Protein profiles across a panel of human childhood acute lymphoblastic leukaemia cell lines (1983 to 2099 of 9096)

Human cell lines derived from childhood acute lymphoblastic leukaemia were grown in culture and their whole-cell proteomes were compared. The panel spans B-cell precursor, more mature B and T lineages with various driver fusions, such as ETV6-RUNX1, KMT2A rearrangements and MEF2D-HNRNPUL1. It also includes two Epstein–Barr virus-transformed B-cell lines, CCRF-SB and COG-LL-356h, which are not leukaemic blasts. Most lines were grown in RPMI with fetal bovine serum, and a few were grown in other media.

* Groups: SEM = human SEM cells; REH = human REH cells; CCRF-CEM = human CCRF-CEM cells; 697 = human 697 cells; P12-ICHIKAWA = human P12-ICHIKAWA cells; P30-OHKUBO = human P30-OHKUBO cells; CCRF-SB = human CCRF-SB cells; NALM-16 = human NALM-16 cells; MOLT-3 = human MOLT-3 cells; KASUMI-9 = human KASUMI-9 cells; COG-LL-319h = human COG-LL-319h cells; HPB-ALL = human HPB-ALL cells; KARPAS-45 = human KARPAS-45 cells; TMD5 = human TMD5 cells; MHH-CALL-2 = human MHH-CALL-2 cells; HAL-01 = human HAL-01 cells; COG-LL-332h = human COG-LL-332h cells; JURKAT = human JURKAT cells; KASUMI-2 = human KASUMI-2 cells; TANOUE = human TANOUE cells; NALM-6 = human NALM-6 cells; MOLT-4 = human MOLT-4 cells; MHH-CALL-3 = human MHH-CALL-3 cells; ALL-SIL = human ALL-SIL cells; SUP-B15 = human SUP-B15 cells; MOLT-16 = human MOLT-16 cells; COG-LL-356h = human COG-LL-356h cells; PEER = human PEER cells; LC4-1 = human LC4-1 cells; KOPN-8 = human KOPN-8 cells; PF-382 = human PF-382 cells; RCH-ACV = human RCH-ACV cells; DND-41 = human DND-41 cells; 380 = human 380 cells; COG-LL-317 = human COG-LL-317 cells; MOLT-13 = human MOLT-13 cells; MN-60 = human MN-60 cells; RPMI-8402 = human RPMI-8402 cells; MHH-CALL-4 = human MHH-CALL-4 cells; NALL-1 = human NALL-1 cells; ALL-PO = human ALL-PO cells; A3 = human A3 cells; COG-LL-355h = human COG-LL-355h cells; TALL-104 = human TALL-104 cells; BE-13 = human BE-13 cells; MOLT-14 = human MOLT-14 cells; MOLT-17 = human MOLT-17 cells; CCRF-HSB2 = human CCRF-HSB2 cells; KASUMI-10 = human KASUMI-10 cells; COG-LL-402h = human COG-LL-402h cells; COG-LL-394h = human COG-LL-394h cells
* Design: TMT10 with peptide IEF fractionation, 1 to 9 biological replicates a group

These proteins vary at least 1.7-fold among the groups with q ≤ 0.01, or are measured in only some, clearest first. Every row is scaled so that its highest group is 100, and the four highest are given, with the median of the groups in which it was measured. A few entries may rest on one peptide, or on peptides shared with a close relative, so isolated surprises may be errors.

| gene | protein | levels |
| --- | --- | --- |
| AP1G2 | AP-1 complex subunit gamma-like 2 | NALM-16 (100), TALL-104 (99), KOPN-8 (88), COG-LL-394h (78), median of 51 (52) |
| LPP | Lipoma-preferred partner | COG-LL-394h (100), MHH-CALL-4 (91), TMD5 (85), SUP-B15 (72), median of 51 (46) |
| ZSCAN2 | zinc finger and SCAN domain containing 2 | KASUMI-9 (100), COG-LL-355h (86), COG-LL-402h (86), KARPAS-45 (82), median of 51 (58) |
| ZNF827 | zinc finger protein 827 | CCRF-CEM (100), 697 (100), COG-LL-402h (97), COG-LL-356h (96), median of 51 (65) |
| ZSCAN12 | Zinc finger and SCAN domain-containing protein 12 | SEM (100), HPB-ALL (98), KOPN-8 (96), MHH-CALL-4 (96), median of 51 (49) |
| SEMA4C | Semaphorin-4C | 697 (100), CCRF-SB (83), COG-LL-356h (69), SEM (66), median of 51 (26) |
| KCTD3 | BTB/POZ domain-containing protein KCTD3 | 697 (100), SUP-B15 (90), RCH-ACV (72), SEM (63), median of 51 (39) |
| BCR | Breakpoint cluster region protein | 380 (100), MHH-CALL-4 (85), KASUMI-10 (81), COG-LL-402h (80), median of 51 (46) |
| NLRX1 | NLR family member X1 | KASUMI-10 (100), TALL-104 (74), COG-LL-394h (73), SUP-B15 (68), median of 51 (38) |
| SOD2 | Superoxide dismutase [Mn], mitochondrial | COG-LL-355h (100), TMD5 (99), COG-LL-394h (75), MHH-CALL-4 (72), median of 51 (42) |
| PKIG | cAMP-dependent protein kinase inhibitor gamma | MN-60 (100), COG-LL-402h (95), RPMI-8402 (91), CCRF-SB (89), median of 51 (38) |
| TET1 | Methylcytosine dioxygenase TET1 | PEER (100), KARPAS-45 (89), MOLT-17 (81), MOLT-16 (76), median of 51 (30) |
| SCP2 | Sterol carrier protein 2 | CCRF-CEM (100), BE-13 (81), RPMI-8402 (73), P12-ICHIKAWA (72), median of 51 (56) |
| PIGM | GPI alpha-1,4-mannosyltransferase I, catalytic subunit | COG-LL-402h (100), MOLT-14 (96), COG-LL-394h (85), MOLT-13 (83), median of 51 (48) |
| ABI2 | Abl interactor 2 | MOLT-13 (100), MOLT-14 (100), KASUMI-2 (95), MHH-CALL-3 (86), median of 51 (65) |
| CD47 | Leukocyte surface antigen CD47 | RPMI-8402 (100), CCRF-CEM (76), COG-LL-394h (68), COG-LL-355h (55), median of 51 (33) |
| TBXAS1 | Thromboxane-A synthase | SEM (100), NALL-1 (94), ALL-PO (67), KASUMI-10 (49), median of 51 (18) |
| VPREB1 | V-set pre-B cell surrogate light chain 1 | P30-OHKUBO (100), KASUMI-9 (99), LC4-1 (82), NALL-1 (79), median of 51 (25) |
| IL32 | Interleukin-32 | MOLT-16 (100), BE-13 (79), CCRF-HSB2 (75), MOLT-17 (71), median of 51 (9) |
| TGIF1 | Homeobox protein TGIF1 | MHH-CALL-2 (100), MOLT-14 (99), RPMI-8402 (80), COG-LL-319h (72), median of 51 (53) |
| H6PD | GDH/6PGL endoplasmic bifunctional protein | MOLT-14 (100), KASUMI-10 (99), TMD5 (72), DND-41 (71), median of 51 (39) |
| SIPA1L2 | signal induced proliferation associated 1 like 2 | JURKAT (100), PF-382 (70), KASUMI-10 (57), TANOUE (51), median of 50 (17) |
| MAPKBP1 | Mitogen-activated protein kinase-binding protein 1 | ALL-PO (100), KASUMI-10 (79), TMD5 (69), SUP-B15 (59), median of 51 (30) |
| PLOD3 | Multifunctional procollagen lysine hydroxylase and glycosyltransferase LH3 | SEM (100), ALL-PO (87), LC4-1 (73), SUP-B15 (73), median of 51 (50) |
| DMXL2 | DmX-like protein 2 | KARPAS-45 (100), ALL-PO (99), JURKAT (97), A3 (94), median of 51 (64) |
| NPC2 | NPC intracellular cholesterol transporter 2 | TALL-104 (100), COG-LL-355h (99), COG-LL-394h (94), TMD5 (77), median of 51 (29) |
| CASTOR2 | Cytosolic arginine sensor for mTORC1 subunit 2 | PEER (100), COG-LL-332h (73), DND-41 (73), KARPAS-45 (68), median of 51 (40) |
| PLS3 | Plastin-3 | 697 (100), RCH-ACV (100), TALL-104 (70), CCRF-SB (65), median of 51 (15) |
| MFSD4B | major facilitator superfamily domain containing 4B | ALL-PO (100), MOLT-17 (95), REH (93), P12-ICHIKAWA (88), median of 51 (61) |
| SIGIRR | Single Ig IL-1-related receptor | TALL-104 (100), ALL-SIL (93), COG-LL-394h (73), CCRF-CEM (65), median of 51 (34) |
| TMEM120A | transmembrane protein 120A | PEER (100), HPB-ALL (78), COG-LL-355h (78), LC4-1 (68), median of 51 (40) |
| CREBBP | CREB-binding protein | RCH-ACV (100), COG-LL-402h (97), REH (96), COG-LL-319h (95), median of 51 (64) |
| HACE1 | E3 ubiquitin-protein ligase HACE1 | ALL-SIL (100), DND-41 (82), TALL-104 (78), COG-LL-332h (70), median of 51 (37) |
| SESN3 | Sestrin-3 | NALM-16 (100), COG-LL-355h (82), KASUMI-10 (68), COG-LL-402h (65), median of 51 (29) |
| B2M | beta-2-microglobulin | COG-LL-356h (100), COG-LL-355h (88), SUP-B15 (67), CCRF-SB (67), median of 51 (23) |
| RPS6KA4 | Ribosomal protein S6 kinase alpha-4 | COG-LL-394h (100), KASUMI-10 (95), NALL-1 (91), SUP-B15 (88), median of 51 (45) |
| GBP3 | Guanylate-binding protein 3 | MHH-CALL-3 (100), DND-41 (63), TALL-104 (63), MOLT-16 (59), median of 46 (30) |
| TUBA4A | Tubulin alpha-4A chain | SUP-B15 (100), TALL-104 (97), COG-LL-356h (94), MHH-CALL-4 (80), median of 51 (33) |
| PPA1 | Inorganic pyrophosphatase | TANOUE (100), MN-60 (94), MOLT-4 (81), COG-LL-356h (78), median of 51 (62) |
| LAP3 | Cytosol aminopeptidase | COG-LL-356h (100), CCRF-SB (99), NALL-1 (72), COG-LL-394h (58), median of 51 (43) |
| BCL2L12 | Bcl-2-like protein 12 | COG-LL-332h (100), A3 (76), CCRF-SB (68), MOLT-13 (48), median of 51 (23) |
| PTPRG | Receptor-type tyrosine-protein phosphatase gamma | 697 (100), COG-LL-402h (59), NALM-16 (56), RCH-ACV (50), median of 51 (18) |
| SQSTM1 | Sequestosome-1 | NALL-1 (100), COG-LL-356h (79), MN-60 (73), CCRF-SB (68), median of 51 (38) |
| SKIC3 | Superkiller complex protein 3 | ALL-PO (100), BE-13 (97), COG-LL-402h (94), CCRF-SB (87), median of 51 (71) |
| SCCPDH | Saccharopine dehydrogenase-like oxidoreductase | COG-LL-402h (100), 697 (69), KASUMI-2 (67), COG-LL-394h (64), median of 51 (42) |
| TMED7-TICAM2 | TMED7-TICAM2 readthrough | COG-LL-356h (100), COG-LL-402h (74), COG-LL-394h (47), REH (46), median of 33 (21) |
| USP43 | Ubiquitin carboxyl-terminal hydrolase 43 | KOPN-8 (100), SEM (98), KASUMI-9 (81), COG-LL-402h (78), median of 51 (37) |
| TIMP1 | TIMP metallopeptidase inhibitor 1 | CCRF-CEM (100), TALL-104 (72), ALL-SIL (32), DND-41 (31), median of 51 (11) |
| DNAJB4 | DnaJ homolog subfamily B member 4 | TANOUE (100), MOLT-4 (61), ALL-PO (59), RPMI-8402 (49), median of 51 (35) |
| ITPA | Inosine triphosphate pyrophosphatase | MN-60 (100), TANOUE (91), TALL-104 (90), ALL-PO (88), median of 51 (63) |
| FMN1 | Formin-1 | HPB-ALL (100), KASUMI-2 (83), CCRF-CEM (78), COG-LL-394h (52), median of 43 (15) |
| SH2D4A | SH2 domain-containing protein 4A | SUP-B15 (100), COG-LL-394h (95), KASUMI-10 (91), KASUMI-2 (75), median of 49 (14) |
| ECHDC3 | Enoyl-CoA hydratase domain-containing protein 3, mitochondrial | MHH-CALL-2 (100), COG-LL-355h (88), REH (70), HAL-01 (57), median of 47 (14) |
| CTTNBP2NL | CTTNBP2 N-terminal-like protein | KASUMI-2 (100), RCH-ACV (100), RPMI-8402 (98), TMD5 (97), median of 51 (63) |
| DOK1 | Docking protein 1 | CCRF-SB (100), COG-LL-356h (87), TALL-104 (83), KASUMI-10 (72), median of 51 (43) |
| TBC1D1 | TBC1 domain family member 1 | NALL-1 (100), KASUMI-9 (97), SUP-B15 (92), P30-OHKUBO (92), median of 51 (52) |
| GLUL | Glutamine synthetase | BE-13 (100), P12-ICHIKAWA (99), MOLT-16 (95), PEER (85), median of 51 (27) |
| INO80 | INO80 complex ATPase subunit | COG-LL-355h (100), MHH-CALL-4 (83), 380 (79), TMD5 (63), median of 51 (38) |
| ST3GAL4 | CMP-N-acetylneuraminate-beta-galactosamide-alpha-2,3-sialyltransferase 4 | MOLT-16 (100), COG-LL-332h (85), CCRF-HSB2 (70), MOLT-17 (62), median of 51 (30) |
| GPSM3 | G protein signaling modulator 3 | TALL-104 (100), COG-LL-356h (73), CCRF-SB (54), CCRF-HSB2 (46), median of 51 (22) |
| EML2 | Echinoderm microtubule-associated protein-like 2 | TALL-104 (100), COG-LL-356h (54), CCRF-SB (54), PEER (50), median of 51 (27) |
| LMF1 | lipase maturation factor 1 | COG-LL-332h (100), CCRF-CEM (85), COG-LL-394h (83), MOLT-4 (73), median of 51 (39) |
| NOL3 | nucleolar protein 3 | 697 (100), RCH-ACV (62), NALM-6 (57), NALL-1 (54), median of 51 (25) |
| LY9 | T-lymphocyte surface antigen Ly-9 | COG-LL-394h (100), ALL-PO (99), NALL-1 (89), COG-LL-355h (86), median of 51 (29) |
| MAP3K8 | Mitogen-activated protein kinase kinase kinase 8 | TALL-104 (100), CCRF-SB (77), COG-LL-356h (56), KASUMI-10 (55), median of 47 (19) |
| ADNP2 | Activity-dependent neuroprotector homeobox protein 2 | RPMI-8402 (100), P12-ICHIKAWA (97), HPB-ALL (89), COG-LL-332h (88), median of 51 (58) |
| CXADR | Coxsackievirus and adenovirus receptor | PF-382 (100), PEER (97), MOLT-13 (76), COG-LL-317 (68), median of 47 (10) |
| CEBPA | CCAAT/enhancer-binding protein alpha | SEM (100), KASUMI-10 (73), ALL-PO (67), TMD5 (52), median of 50 (13) |
| SAT2 | Thialysine N-epsilon-acetyltransferase | COG-LL-355h (100), KASUMI-10 (80), TMD5 (79), TALL-104 (72), median of 51 (34) |
| RORC | Nuclear receptor ROR-gamma | COG-LL-317 (100), HPB-ALL (21), P12-ICHIKAWA (16), KARPAS-45 (15), median of 37 (3) |
| CACNA1A | calcium voltage-gated channel subunit alpha1 A | MN-60 (100), REH (84), RCH-ACV (69), HAL-01 (55), median of 45 (11) |
| PHYHD1 | Phytanoyl-CoA dioxygenase domain-containing protein 1 | MN-60 (100), RCH-ACV (88), COG-LL-402h (85), 697 (69), median of 51 (18) |
| LHFPL2 | LHFPL tetraspan subfamily member 2 protein | MN-60 (100), COG-LL-356h (57), COG-LL-394h (38), SUP-B15 (37), median of 51 (14) |
| CD86 | T-lymphocyte activation antigen CD86 | COG-LL-356h (100), TMD5 (77), CCRF-SB (74), MN-60 (72), median of 47 (13) |
| DENND4C | DENN domain-containing protein 4C | PEER (100), BE-13 (96), TALL-104 (82), COG-LL-356h (73), median of 51 (51) |
| GPA33 | Cell surface A33 antigen | RPMI-8402 (100), CCRF-CEM (73), P12-ICHIKAWA (38), MOLT-4 (27), median of 51 (8) |
| TGM2 | Protein-glutamine gamma-glutamyltransferase 2 | COG-LL-356h (100), TALL-104 (98), LC4-1 (63), CCRF-SB (58), median of 51 (8) |
| SLC12A9 | Solute carrier family 12 member 9 | KASUMI-10 (100), SEM (86), COG-LL-355h (73), ALL-PO (68), median of 51 (41) |
| PLEKHA2 | Pleckstrin homology domain-containing family A member 2 | 380 (100), KOPN-8 (52), TMD5 (51), CCRF-HSB2 (45), median of 51 (30) |
| SLC2A6 | Solute carrier family 2, facilitated glucose transporter member 6 | CCRF-SB (100), COG-LL-356h (89), MN-60 (85), CCRF-CEM (61), median of 51 (31) |
| NID2 | Nidogen-2 | MHH-CALL-3 (100), RCH-ACV (95), 697 (94), SUP-B15 (78), median of 50 (15) |
| ZNF771 | Zinc finger protein 771 | COG-LL-319h (100), COG-LL-394h (98), LC4-1 (89), MHH-CALL-3 (86), median of 51 (43) |
| CR1 | Complement receptor type 1 | 380 (100), COG-LL-356h (39), HPB-ALL (32), CCRF-SB (21), median of 30 (8) |
| ZNF101 | Zinc finger protein 101 | DND-41 (100), HPB-ALL (65), PF-382 (63), KOPN-8 (56), median of 51 (34) |
| VPS37C | VPS37C subunit of ESCRT-I | COG-LL-356h (100), KOPN-8 (91), CCRF-SB (87), SEM (87), median of 51 (52) |
| HMGN2 | Non-histone chromosomal protein HMG-17 | HPB-ALL (100), 380 (95), RPMI-8402 (95), P12-ICHIKAWA (92), median of 51 (61) |
| KIT | KIT proto-oncogene, receptor tyrosine kinase | COG-LL-332h (100), TALL-104 (79), PEER (78), BE-13 (62), median of 36 (9) |
| CHCHD5 | Coiled-coil-helix-coiled-coil-helix domain-containing protein 5 | KARPAS-45 (100), KASUMI-10 (95), KOPN-8 (93), COG-LL-356h (91), median of 51 (44) |
| ENDOG | Endonuclease G, mitochondrial | KASUMI-10 (100), MN-60 (81), TANOUE (79), MOLT-14 (75), median of 51 (43) |
| FUT11 | GDP-fucose protein O-fucosyltransferase 4 | A3 (100), PEER (99), CCRF-SB (76), NALM-16 (70), median of 51 (41) |
| ORAI3 | Protein orai-3 | LC4-1 (100), COG-LL-394h (97), TALL-104 (92), KASUMI-9 (86), median of 47 (38) |
| TARS3 | Threonine--tRNA ligase 2, cytoplasmic | KASUMI-10 (100), NALM-16 (78), COG-LL-402h (67), TALL-104 (64), median of 51 (30) |
| SLIT2 | slit guidance ligand 2 | SUP-B15 (100), HAL-01 (40), COG-LL-402h (33), KASUMI-9 (27), median of 50 (6) |
| MEF2B | Myocyte-specific enhancer factor 2B | MN-60 (100), CCRF-SB (57), TANOUE (50), COG-LL-356h (31), median of 51 (9) |
| AK2 | Adenylate kinase 2, mitochondrial | KASUMI-10 (100), ALL-PO (88), MHH-CALL-4 (83), NALL-1 (81), median of 51 (54) |
| LRRCC1 | Leucine-rich repeat and coiled-coil domain-containing protein 1 | MOLT-3 (100), MOLT-4 (78), RCH-ACV (74), SUP-B15 (68), median of 51 (39) |
| ARRB2 | Beta-arrestin-2 | COG-LL-355h (100), TALL-104 (91), SEM (85), 380 (71), median of 51 (46) |
| ALPK1 | Alpha-protein kinase 1 | CCRF-SB (100), MN-60 (94), RPMI-8402 (89), COG-LL-356h (84), median of 51 (56) |
| SHANK1 | SH3 and multiple ankyrin repeat domains protein 1 | COG-LL-402h (100), TMD5 (56), RCH-ACV (54), MHH-CALL-3 (52), median of 51 (26) |
| CAPN7 | Calpain-7 | COG-LL-394h (100), TALL-104 (92), MN-60 (87), COG-LL-355h (78), median of 51 (57) |
| SPINT2 | Kunitz-type protease inhibitor 2 | COG-LL-317 (100), KARPAS-45 (82), MOLT-13 (58), P12-ICHIKAWA (49), median of 51 (28) |
| ABCB6 | ATP-binding cassette sub-family B member 6 | COG-LL-394h (100), REH (88), CCRF-SB (57), COG-LL-356h (56), median of 51 (22) |
| SYNE2 | Nesprin-2 | ALL-SIL (100), TALL-104 (96), DND-41 (75), CCRF-HSB2 (75), median of 51 (49) |
| JMJD1C | Probable JmjC domain-containing histone demethylation protein 2C | SEM (100), KOPN-8 (93), NALL-1 (77), SUP-B15 (71), median of 51 (56) |
| LGR6 | Leucine-rich repeat-containing G-protein coupled receptor 6 | ALL-PO (100), TMD5 (73), SUP-B15 (71), SEM (62), median of 51 (20) |
| CD6 | T-cell differentiation antigen CD6 | ALL-SIL (100), TALL-104 (99), P12-ICHIKAWA (97), HPB-ALL (93), median of 51 (25) |
| CARMIL2 | Capping protein, Arp2/3 and myosin-I linker protein 2 | PEER (100), MHH-CALL-2 (98), A3 (95), MOLT-4 (95), median of 51 (72) |
| PCM1 | pericentriolar material 1 | MOLT-3 (100), P30-OHKUBO (85), MOLT-4 (80), CCRF-SB (66), median of 51 (37) |
| PLEKHF1 | Pleckstrin homology domain-containing family F member 1 | TALL-104 (100), COG-LL-317 (62), MOLT-16 (57), P12-ICHIKAWA (57), median of 51 (20) |
| EMP3 | epithelial membrane protein 3 | TALL-104 (100), CCRF-CEM (81), KOPN-8 (76), A3 (67), median of 51 (25) |
| NAA16 | N-alpha-acetyltransferase 16, NatA auxiliary subunit | TANOUE (100), MN-60 (64), ALL-PO (62), MOLT-4 (60), median of 51 (47) |
| MTX3 | Metaxin-3 | MN-60 (100), TANOUE (91), CCRF-CEM (87), MOLT-16 (83), median of 51 (16) |
| RAB8B | Ras-related protein Rab-8B | TALL-104 (100), COG-LL-317 (67), MOLT-13 (56), CCRF-SB (56), median of 51 (38) |
| WDR19 | WD repeat-containing protein 19 | MN-60 (100), MOLT-14 (94), LC4-1 (79), KASUMI-10 (78), median of 51 (53) |
| GPC4 | Glypican-4 | KASUMI-2 (100), REH (70), MHH-CALL-3 (62), KASUMI-10 (58), median of 50 (12) |
| CD69 | Early activation antigen CD69 | TALL-104 (100), COG-LL-356h (47), LC4-1 (44), PF-382 (43), median of 51 (14) |
| C1GALT1C1 | C1GALT1-specific chaperone 1 | TANOUE (100), CCRF-CEM (85), TALL-104 (84), MOLT-16 (78), median of 51 (44) |